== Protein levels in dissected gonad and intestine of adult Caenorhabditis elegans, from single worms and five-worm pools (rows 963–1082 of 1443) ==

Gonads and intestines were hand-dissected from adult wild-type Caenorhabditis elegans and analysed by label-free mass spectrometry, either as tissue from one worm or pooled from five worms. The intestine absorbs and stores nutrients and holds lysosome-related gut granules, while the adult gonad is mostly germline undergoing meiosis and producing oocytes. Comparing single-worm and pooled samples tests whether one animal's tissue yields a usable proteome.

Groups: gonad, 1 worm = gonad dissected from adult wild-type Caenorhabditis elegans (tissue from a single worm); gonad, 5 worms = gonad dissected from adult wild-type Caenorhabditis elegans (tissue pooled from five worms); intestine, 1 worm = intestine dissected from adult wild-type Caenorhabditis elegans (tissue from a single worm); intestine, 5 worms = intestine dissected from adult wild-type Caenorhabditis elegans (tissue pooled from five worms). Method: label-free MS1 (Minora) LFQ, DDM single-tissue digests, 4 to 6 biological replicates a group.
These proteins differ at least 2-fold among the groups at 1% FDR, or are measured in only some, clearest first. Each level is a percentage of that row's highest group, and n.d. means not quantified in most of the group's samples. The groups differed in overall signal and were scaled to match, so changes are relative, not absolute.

B3_4 domain-containing protein (CELE_Y54E10A.6): gonad, 1 worm = 46, gonad, 5 worms = 100, intestine, 1 worm = 21, intestine, 5 worms = 23; Cytochrome c domain-containing protein (cyc-1): gonad, 1 worm = 40, gonad, 5 worms = 34, intestine, 1 worm = 91, intestine, 5 worms = 100; Chondroitin sulfate synthase mig-22 (mig-22): gonad, 1 worm = 23, gonad, 5 worms = 100, intestine, 1 worm = n.d., intestine, 5 worms = n.d.; Mitochondrial import inner membrane translocase subunit TIM50 (scpl-4): gonad, 1 worm = 100, gonad, 5 worms = 89, intestine, 1 worm = 33, intestine, 5 worms = 62; Propionyl-CoA carboxylase alpha chain, mitochondrial (pcca-1): gonad, 1 worm = 28, gonad, 5 worms = 24, intestine, 1 worm = 82, intestine, 5 worms = 100; Small-subunit processome (CELE_F27C1.6): gonad, 1 worm = 90, gonad, 5 worms = 100, intestine, 1 worm = n.d., intestine, 5 worms = 27; GLOBIN domain-containing protein (CELE_F23D12.11): gonad, 1 worm = 100, gonad, 5 worms = 16, intestine, 1 worm = n.d., intestine, 5 worms = n.d.; sulfite oxidase (suox-1): gonad, 1 worm = n.d., gonad, 5 worms = n.d., intestine, 1 worm = 25, intestine, 5 worms = 100; Cytochrome OXidase assembly protein (cox-6b): gonad, 1 worm = 32, gonad, 5 worms = 32, intestine, 1 worm = 84, intestine, 5 worms = 100; NADH dehydrogenase [ubiquinone] iron-sulfur protein 3, mitochondrial (nuo-2): gonad, 1 worm = 40, gonad, 5 worms = 34, intestine, 1 worm = 92, intestine, 5 worms = 100; BAG family molecular chaperone regulator 1 (bag-1): gonad, 1 worm = 69, gonad, 5 worms = 100, intestine, 1 worm = 21, intestine, 5 worms = 40; MICOS complex subunit MIC27 (moma-1): gonad, 1 worm = 33, gonad, 5 worms = 34, intestine, 1 worm = 73, intestine, 5 worms = 100; G protein gamma domain-containing protein (gpc-2): gonad, 1 worm = 36, gonad, 5 worms = 29, intestine, 1 worm = 81, intestine, 5 worms = 100; NADH dehydrogenase [ubiquinone] iron-sulfur protein 4, mitochondrial (lpd-5): gonad, 1 worm = 33, gonad, 5 worms = 31, intestine, 1 worm = 70, intestine, 5 worms = 100; Cathepsin L-like (cpl-1): gonad, 1 worm = 40, gonad, 5 worms = 30, intestine, 1 worm = 100, intestine, 5 worms = 100; Perilipin-1 homolog (plin-1): gonad, 1 worm = 22, gonad, 5 worms = 25, intestine, 1 worm = 100, intestine, 5 worms = 54; Peptidase_M24 domain-containing protein (CELE_W08E12.7): gonad, 1 worm = 84, gonad, 5 worms = 100, intestine, 1 worm = 41, intestine, 5 worms = 51; Helicase sen1 (CELE_Y111B2A.3): gonad, 1 worm = 17, gonad, 5 worms = 100, intestine, 1 worm = n.d., intestine, 5 worms = n.d.; SUI1 domain-containing protein (eif-1): gonad, 1 worm = 100, gonad, 5 worms = 100, intestine, 1 worm = 25, intestine, 5 worms = 62; WD_REPEATS_REGION domain-containing protein (CELE_F46C5.9): gonad, 1 worm = 20, gonad, 5 worms = 35, intestine, 1 worm = 72, intestine, 5 worms = 100; DNA replication licensing factor mcm-6 (mcm-6): gonad, 1 worm = 17, gonad, 5 worms = 73, intestine, 1 worm = n.d., intestine, 5 worms = 100; Cytochrome c oxidase subunit 5A, mitochondrial (cox-5A): gonad, 1 worm = 33, gonad, 5 worms = 32, intestine, 1 worm = 87, intestine, 5 worms = 100; Probable arginine kinase F46H5.3 (F46H5.3): gonad, 1 worm = 100, gonad, 5 worms = 41, intestine, 1 worm = 22, intestine, 5 worms = 54; Ribonucleoside-diphosphate reductase large subunit (rnr-1): gonad, 1 worm = 62, gonad, 5 worms = 100, intestine, 1 worm = 25, intestine, 5 worms = 17; CYtochrome P450 family (cyp-35a5): gonad, 1 worm = n.d., gonad, 5 worms = n.d., intestine, 1 worm = 21, intestine, 5 worms = 100; rRNA-processing protein UTP23 homolog (C34E10.10): gonad, 1 worm = 100, gonad, 5 worms = 77, intestine, 1 worm = n.d., intestine, 5 worms = 25; ABC transporter, class F (abcf-2): gonad, 1 worm = 88, gonad, 5 worms = 100, intestine, 1 worm = 41, intestine, 5 worms = 49; Uncharacterized protein F52C9.3 (F52C9.3): gonad, 1 worm = 41, gonad, 5 worms = 100, intestine, 1 worm = 21, intestine, 5 worms = 63; tRNA (guanine(26)-N(2))-dimethyltransferase (trm-1): gonad, 1 worm = 63, gonad, 5 worms = 100, intestine, 1 worm = 18, intestine, 5 worms = 19.
cysteine--tRNA ligase (cars-1): gonad, 1 worm = 77, gonad, 5 worms = 100, intestine, 1 worm = 24, intestine, 5 worms = 37; U1 small nuclear ribonucleoprotein 70 kDa (rnp-7): gonad, 1 worm = 95, gonad, 5 worms = 100, intestine, 1 worm = 22, intestine, 5 worms = 35; CaDmium Responsive (cdr-4): gonad, 1 worm = n.d., gonad, 5 worms = n.d., intestine, 1 worm = 31, intestine, 5 worms = 100; Enoyl-[acyl-carrier-protein] reductase, mitochondrial (Y48A6B.9): gonad, 1 worm = n.d., gonad, 5 worms = n.d., intestine, 1 worm = 18, intestine, 5 worms = 100; ATP synthase subunit d, mitochondrial (atp-5): gonad, 1 worm = 38, gonad, 5 worms = 36, intestine, 1 worm = 78, intestine, 5 worms = 100; Ras-related protein Rap-1 (rap-1): gonad, 1 worm = 68, gonad, 5 worms = 100, intestine, 1 worm = 18, intestine, 5 worms = 50; Proteasome subunit pbs-5 (pbs-5): gonad, 1 worm = 87, gonad, 5 worms = 100, intestine, 1 worm = 37, intestine, 5 worms = 46; Probable NADH dehydrogenase [ubiquinone] 1 beta subcomplex subunit 2, mitochondrial (ndub-2): gonad, 1 worm = 30, gonad, 5 worms = 48, intestine, 1 worm = 70, intestine, 5 worms = 100; Nematode Specific Peptide family (nspg-9): gonad, 1 worm = n.d., gonad, 5 worms = n.d., intestine, 1 worm = 100, intestine, 5 worms = 54; Putative carbonic anhydrase 5 (cah-5): gonad, 1 worm = n.d., gonad, 5 worms = n.d., intestine, 1 worm = 20, intestine, 5 worms = 100; Uncharacterized protein (CELE_T19B4.5): gonad, 1 worm = 41, gonad, 5 worms = 100, intestine, 1 worm = n.d., intestine, 5 worms = 18; CYtochrome P450 family (cyp-35a3): gonad, 1 worm = n.d., gonad, 5 worms = n.d., intestine, 1 worm = 27, intestine, 5 worms = 100; NADH dehydrogenase [ubiquinone] 1 alpha subcomplex subunit 2 (CELE_Y63D3A.7): gonad, 1 worm = 35, gonad, 5 worms = 37, intestine, 1 worm = 71, intestine, 5 worms = 100; J domain-containing protein (dnj-22): gonad, 1 worm = 24, gonad, 5 worms = 100, intestine, 1 worm = n.d., intestine, 5 worms = n.d.; NADH dehydrogenase [ubiquinone] 1 beta subcomplex subunit 9 (C16A3.5): gonad, 1 worm = 51, gonad, 5 worms = 34, intestine, 1 worm = 100, intestine, 5 worms = 94; Lon protease homolog, mitochondrial (lonp-1): gonad, 1 worm = 77, gonad, 5 worms = 100, intestine, 1 worm = 20, intestine, 5 worms = 64; RRM domain-containing protein (cpf-2): gonad, 1 worm = 77, gonad, 5 worms = 100, intestine, 1 worm = n.d., intestine, 5 worms = 28; Protein Up-regulated in Daf-2(Gf) (pud-2.1): gonad, 1 worm = 100, gonad, 5 worms = 43, intestine, 1 worm = 20, intestine, 5 worms = 44; Long-chain-fatty-acid--CoA ligase (acs-13): gonad, 1 worm = 25, gonad, 5 worms = 35, intestine, 1 worm = 84, intestine, 5 worms = 100; P-granule-associated protein deps-1 (deps-1): gonad, 1 worm = 87, gonad, 5 worms = 100, intestine, 1 worm = n.d., intestine, 5 worms = 21; Serine/threonine-protein phosphatase Pgam5, mitochondrial (pgam-5): gonad, 1 worm = 94, gonad, 5 worms = 100, intestine, 1 worm = 35, intestine, 5 worms = 42; FoP_duplication domain-containing protein (aly-3): gonad, 1 worm = 95, gonad, 5 worms = 100, intestine, 1 worm = 36, intestine, 5 worms = 50; Phosphate carrier protein, mitochondrial (F01G4.6): gonad, 1 worm = 38, gonad, 5 worms = 36, intestine, 1 worm = 91, intestine, 5 worms = 100; 26S proteasome regulatory subunit 8 (rpt-6): gonad, 1 worm = 100, gonad, 5 worms = 67, intestine, 1 worm = 28, intestine, 5 worms = 45; Heat shock protein hsp-1 (hsp-1): gonad, 1 worm = 100, gonad, 5 worms = 97, intestine, 1 worm = 44, intestine, 5 worms = 52; Prolyl Carboxy Peptidase like (pcp-4): gonad, 1 worm = n.d., gonad, 5 worms = n.d., intestine, 1 worm = 100, intestine, 5 worms = 28; Mitochondrial Ribosomal Protein, Small (mrps-18.c): gonad, 1 worm = 75, gonad, 5 worms = 100, intestine, 1 worm = 31, intestine, 5 worms = 25; Branchpoint-bridging protein (sfa-1): gonad, 1 worm = 90, gonad, 5 worms = 100, intestine, 1 worm = n.d., intestine, 5 worms = 22; Serine/threonine-protein kinase RIO1 (riok-1): gonad, 1 worm = 31, gonad, 5 worms = 100, intestine, 1 worm = n.d., intestine, 5 worms = n.d..
Cleavage Factor IM (CFIm) homolog (cfim-2): gonad, 1 worm = 95, gonad, 5 worms = 100, intestine, 1 worm = n.d., intestine, 5 worms = 19; TPR_REGION domain-containing protein (CELE_D2005.4): gonad, 1 worm = 44, gonad, 5 worms = 100, intestine, 1 worm = n.d., intestine, 5 worms = n.d.; Ubiquitin carboxyl-terminal hydrolase ubh-4 (ubh-4): gonad, 1 worm = 100, gonad, 5 worms = 95, intestine, 1 worm = 39, intestine, 5 worms = 48; Phosphatidylinositol-binding clathrin assembly protein unc-11 (unc-11): gonad, 1 worm = 83, gonad, 5 worms = 100, intestine, 1 worm = 39, intestine, 5 worms = 19; Uncharacterized protein B0035.15 (B0035.15): gonad, 1 worm = 19, gonad, 5 worms = 100, intestine, 1 worm = 49, intestine, 5 worms = 100; NADH dehydrogenase [ubiquinone] 1 alpha subcomplex subunit 10, mitochondrial (nuo-4): gonad, 1 worm = 34, gonad, 5 worms = 38, intestine, 1 worm = 86, intestine, 5 worms = 100; Translocating chain-associated membrane protein (tram-1): gonad, 1 worm = 19, gonad, 5 worms = 27, intestine, 1 worm = 29, intestine, 5 worms = 100; ATP synthase subunit alpha, mitochondrial (atp-1): gonad, 1 worm = 37, gonad, 5 worms = 38, intestine, 1 worm = 83, intestine, 5 worms = 100; Uncharacterized protein F09G8.7 (F09G8.7): gonad, 1 worm = n.d., gonad, 5 worms = 20, intestine, 1 worm = 100, intestine, 5 worms = 85; Saposin B-type domain-containing protein (spp-14): gonad, 1 worm = 26, gonad, 5 worms = 29, intestine, 1 worm = 100, intestine, 5 worms = 49; Nascent polypeptide-associated complex subunit alpha (icd-2): gonad, 1 worm = 100, gonad, 5 worms = 97, intestine, 1 worm = 44, intestine, 5 worms = 59; AP complex subunit sigma (aps-1): gonad, 1 worm = 30, gonad, 5 worms = 39, intestine, 1 worm = 93, intestine, 5 worms = 100; L-xylulose reductase (dhs-21): gonad, 1 worm = 100, gonad, 5 worms = 20, intestine, 1 worm = 34, intestine, 5 worms = 68; ENhancer of Uncoordination (enu-3.2): gonad, 1 worm = 22, gonad, 5 worms = 100, intestine, 1 worm = n.d., intestine, 5 worms = n.d.; 26S proteasome non-ATPase regulatory subunit 6 (rpn-7): gonad, 1 worm = 97, gonad, 5 worms = 100, intestine, 1 worm = 39, intestine, 5 worms = 53; Intracellular phospholipase A1 (ipla-1): gonad, 1 worm = n.d., gonad, 5 worms = n.d., intestine, 1 worm = 100, intestine, 5 worms = 28; B-box type zinc finger protein ncl-1 (ncl-1): gonad, 1 worm = 22, gonad, 5 worms = 100, intestine, 1 worm = n.d., intestine, 5 worms = n.d.; Mitochondrial Ribosomal Protein, Small (mrps-33): gonad, 1 worm = 68, gonad, 5 worms = 100, intestine, 1 worm = 22, intestine, 5 worms = 28; NEDD8-conjugating enzyme ubc-12 (ubc-12): gonad, 1 worm = 22, gonad, 5 worms = 31, intestine, 1 worm = 100, intestine, 5 worms = 31; cystathionine gamma-lyase (cbl-1): gonad, 1 worm = 100, gonad, 5 worms = 29, intestine, 1 worm = n.d., intestine, 5 worms = 21; GlYcoGenin like (gyg-2): gonad, 1 worm = 23, gonad, 5 worms = 100, intestine, 1 worm = n.d., intestine, 5 worms = n.d.; Malate dehydrogenase, mitochondrial (mdh-2): gonad, 1 worm = 42, gonad, 5 worms = 40, intestine, 1 worm = 85, intestine, 5 worms = 100; Oxaloacetate tautomerase fahd-1, mitochondrial (fahd-1): gonad, 1 worm = 27, gonad, 5 worms = 65, intestine, 1 worm = 71, intestine, 5 worms = 100; Peptidyl-prolyl cis-trans isomerase (pinn-4): gonad, 1 worm = 67, gonad, 5 worms = 100, intestine, 1 worm = 22, intestine, 5 worms = 32; Putative succinate dehydrogenase [ubiquinone] cytochrome b small subunit, mitochondrial (sdhd-1): gonad, 1 worm = n.d., gonad, 5 worms = 27, intestine, 1 worm = 97, intestine, 5 worms = 100; Small ribosomal subunit protein uS10m (mrps-10): gonad, 1 worm = 100, gonad, 5 worms = 70, intestine, 1 worm = 23, intestine, 5 worms = 43; HIG1 domain-containing protein (CELE_T20D3.6): gonad, 1 worm = 19, gonad, 5 worms = 91, intestine, 1 worm = n.d., intestine, 5 worms = 100; Enhancer of rudimentary homolog (erh-1): gonad, 1 worm = 78, gonad, 5 worms = 100, intestine, 1 worm = n.d., intestine, 5 worms = 24; Signal peptidase complex catalytic subunit SEC11 (sec-11): gonad, 1 worm = 29, gonad, 5 worms = 27, intestine, 1 worm = 100, intestine, 5 worms = 66.
J domain-containing protein (dnj-16): gonad, 1 worm = 24, gonad, 5 worms = 60, intestine, 1 worm = 84, intestine, 5 worms = 100; CUB_2 domain-containing protein (CELE_F53C11.1): gonad, 1 worm = n.d., gonad, 5 worms = n.d., intestine, 1 worm = 23, intestine, 5 worms = 100; E3 ubiquitin-protein ligase bre-1 (rfp-1): gonad, 1 worm = 22, gonad, 5 worms = 100, intestine, 1 worm = n.d., intestine, 5 worms = n.d.; ATP synthase subunit O, mitochondrial (atp-3): gonad, 1 worm = 38, gonad, 5 worms = 38, intestine, 1 worm = 86, intestine, 5 worms = 100; Succinate--CoA ligase [GDP-forming] subunit beta, mitochondrial (sucg-1): gonad, 1 worm = 88, gonad, 5 worms = 100, intestine, 1 worm = 40, intestine, 5 worms = 49; RAB family (rab-35): gonad, 1 worm = 36, gonad, 5 worms = 37, intestine, 1 worm = 100, intestine, 5 worms = 90; Cytochrome c oxidase polypeptide VIIc (CELE_F29B9.11): gonad, 1 worm = 41, gonad, 5 worms = 37, intestine, 1 worm = 99, intestine, 5 worms = 100; EGF-like domain-containing protein (C05D12.3): gonad, 1 worm = n.d., gonad, 5 worms = n.d., intestine, 1 worm = 19, intestine, 5 worms = 100; DNA mismatch repair protein (msh-6): gonad, 1 worm = 29, gonad, 5 worms = 100, intestine, 1 worm = n.d., intestine, 5 worms = n.d.; Mannose-P-dolichol utilization defect 1 protein homolog (mpdu-1): gonad, 1 worm = 31, gonad, 5 worms = 28, intestine, 1 worm = 100, intestine, 5 worms = 65; Probable DNA-directed RNA polymerase II subunit RPB11 (rpb-11): gonad, 1 worm = 100, gonad, 5 worms = 72, intestine, 1 worm = n.d., intestine, 5 worms = 22; Ubiquitin-fold modifier 1 (ufm-1): gonad, 1 worm = 37, gonad, 5 worms = 35, intestine, 1 worm = 100, intestine, 5 worms = 78; Large ribosomal subunit protein mL44 (mrpl-44): gonad, 1 worm = 100, gonad, 5 worms = 88, intestine, 1 worm = 31, intestine, 5 worms = 68; Probable glycerol-3-phosphate dehydrogenase, mitochondrial (gpdh-3): gonad, 1 worm = 28, gonad, 5 worms = 55, intestine, 1 worm = 79, intestine, 5 worms = 100; Monoglyceride lipase faah-4 (faah-4): gonad, 1 worm = 31, gonad, 5 worms = 68, intestine, 1 worm = 76, intestine, 5 worms = 100; Lysosomal cobalamin transporter (CELE_R12C12.9): gonad, 1 worm = n.d., gonad, 5 worms = n.d., intestine, 1 worm = 50, intestine, 5 worms = 100; N-alpha-acetyltransferase 16, NatA auxiliary subunit (hpo-29): gonad, 1 worm = 82, gonad, 5 worms = 100, intestine, 1 worm = 35, intestine, 5 worms = 55; TransThyretin-Related family domain (ttr-36): gonad, 1 worm = 28, gonad, 5 worms = 38, intestine, 1 worm = 100, intestine, 5 worms = 91; NADH dehydrogenase [ubiquinone] flavoprotein 1, mitochondrial (nuo-1): gonad, 1 worm = 33, gonad, 5 worms = 33, intestine, 1 worm = 100, intestine, 5 worms = 91; Ribonuclease P/MRP protein subunit POP5 (popl-5): gonad, 1 worm = 24, gonad, 5 worms = 100, intestine, 1 worm = n.d., intestine, 5 worms = n.d.; Peroxiredoxin-like 2 activated in M-CSF stimulated monocytes (CELE_R53.5): gonad, 1 worm = 32, gonad, 5 worms = 36, intestine, 1 worm = 88, intestine, 5 worms = 100; 39S ribosomal protein L50, mitochondrial (mrpl-50): gonad, 1 worm = 95, gonad, 5 worms = 100, intestine, 1 worm = 33, intestine, 5 worms = 99; Succinate dehydrogenase [ubiquinone] iron-sulfur subunit, mitochondrial (sdhb-1): gonad, 1 worm = 32, gonad, 5 worms = 49, intestine, 1 worm = 72, intestine, 5 worms = 100; NADH dehydrogenase [ubiquinone] 1 beta subcomplex subunit 4 (nuo-6): gonad, 1 worm = 34, gonad, 5 worms = 38, intestine, 1 worm = 90, intestine, 5 worms = 100; TraB domain-containing protein (CELE_F38A5.2): gonad, 1 worm = 33, gonad, 5 worms = 47, intestine, 1 worm = 76, intestine, 5 worms = 100; Queuosine salvage protein (C11D2.4): gonad, 1 worm = 23, gonad, 5 worms = 29, intestine, 1 worm = n.d., intestine, 5 worms = 100; Protein lgg-1 (lgg-1): gonad, 1 worm = 55, gonad, 5 worms = 29, intestine, 1 worm = 100, intestine, 5 worms = 59; Methionine aminopeptidase (map-1): gonad, 1 worm = 24, gonad, 5 worms = 100, intestine, 1 worm = n.d., intestine, 5 worms = 28; YtxH domain-containing protein (B0205.12): gonad, 1 worm = n.d., gonad, 5 worms = 24, intestine, 1 worm = 54, intestine, 5 worms = 100.
GILT-like protein F37H8.5 (F37H8.5): gonad, 1 worm = 33, gonad, 5 worms = 33, intestine, 1 worm = 100, intestine, 5 worms = 77; Transmembrane 9 superfamily member (CELE_Y41D4A.4): gonad, 1 worm = 26, gonad, 5 worms = 27, intestine, 1 worm = 57, intestine, 5 worms = 100; Complex III subunit 9 (C14B9.10): gonad, 1 worm = 31, gonad, 5 worms = 30, intestine, 1 worm = 100, intestine, 5 worms = 95; Small ribosomal subunit protein uS7m (mrps-7): gonad, 1 worm = 100, gonad, 5 worms = 87, intestine, 1 worm = 30, intestine, 5 worms = 55.